# Proteome of human OCI-AML3 acute myeloid leukemia cells after inducible CRISPR targeting of ALAS1, days 4 and 6

OCI-AML3 is a human acute myeloid leukemia cell line. Here doxycycline switched on expression of a CRISPR guide RNA against ALAS1 or a scrambled control guide, and whole cells were collected 4 and 6 days later. ALAS1 makes 5-aminolevulinate from glycine and succinyl-CoA, the first and rate-limiting step of heme synthesis outside red cells. The study links loss of heme synthesis in leukemia cells to collapse of mitochondrial complex IV and to cuproptosis, a copper-triggered cell death.

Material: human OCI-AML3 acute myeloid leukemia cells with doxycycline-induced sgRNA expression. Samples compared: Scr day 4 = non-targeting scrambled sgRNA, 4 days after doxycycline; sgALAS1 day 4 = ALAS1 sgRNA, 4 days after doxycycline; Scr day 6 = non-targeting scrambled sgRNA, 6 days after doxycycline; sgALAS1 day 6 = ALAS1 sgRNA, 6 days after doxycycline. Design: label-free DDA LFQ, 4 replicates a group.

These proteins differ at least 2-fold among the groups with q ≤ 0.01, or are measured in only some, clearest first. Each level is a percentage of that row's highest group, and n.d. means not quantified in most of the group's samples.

CYP51A1 (Lanosterol 14-alpha demethylase): Scr day 4 = 100, sgALAS1 day 4 = 52, Scr day 6 = 100, sgALAS1 day 6 = 38; CYCS (Cytochrome c): Scr day 4 = 100, sgALAS1 day 4 = 45, Scr day 6 = 95, sgALAS1 day 6 = 32; FTL (Ferritin light chain): Scr day 4 = 36, sgALAS1 day 4 = 45, Scr day 6 = 38, sgALAS1 day 6 = 100; CYBB (NADPH oxidase 2): Scr day 4 = 100, sgALAS1 day 4 = 60, Scr day 6 = 90, sgALAS1 day 6 = 40; ANXA1 (Annexin A1): Scr day 4 = 42, sgALAS1 day 4 = 42, Scr day 6 = 47, sgALAS1 day 6 = 100; MT-CO2 (Cytochrome c oxidase subunit 2): Scr day 4 = 84, sgALAS1 day 4 = 59, Scr day 6 = 100, sgALAS1 day 6 = 43; TUBA4A (Tubulin alpha-4A chain): Scr day 4 = 100, sgALAS1 day 4 = 46, Scr day 6 = 80, sgALAS1 day 6 = 82; ENO2 (Gamma-enolase): Scr day 4 = 91, sgALAS1 day 4 = 84, Scr day 6 = 100, sgALAS1 day 6 = 48; LSP1 (Lymphocyte-specific protein 1): Scr day 4 = 100, sgALAS1 day 4 = 46, Scr day 6 = 32, sgALAS1 day 6 = n.d..
CPM (Carboxypeptidase M): Scr day 4 = 45, sgALAS1 day 4 = 60, Scr day 6 = 52, sgALAS1 day 6 = 100; THEMIS2 (Protein THEMIS2): Scr day 4 = 48, sgALAS1 day 4 = 71, Scr day 6 = 53, sgALAS1 day 6 = 100.

Few proteins differ, and several that do are heme proteins: cytochrome c, lanosterol 14-alpha demethylase (CYP51A1) and NADPH oxidase 2 (CYBB) are all lower in ALAS1-targeted cells at both time points, as expected when heme supply falls. Cytochrome c oxidase subunit 2, a copper-containing subunit of heme-dependent complex IV, is lower too. Ferritin light chain is highest in ALAS1-targeted cells at day 6.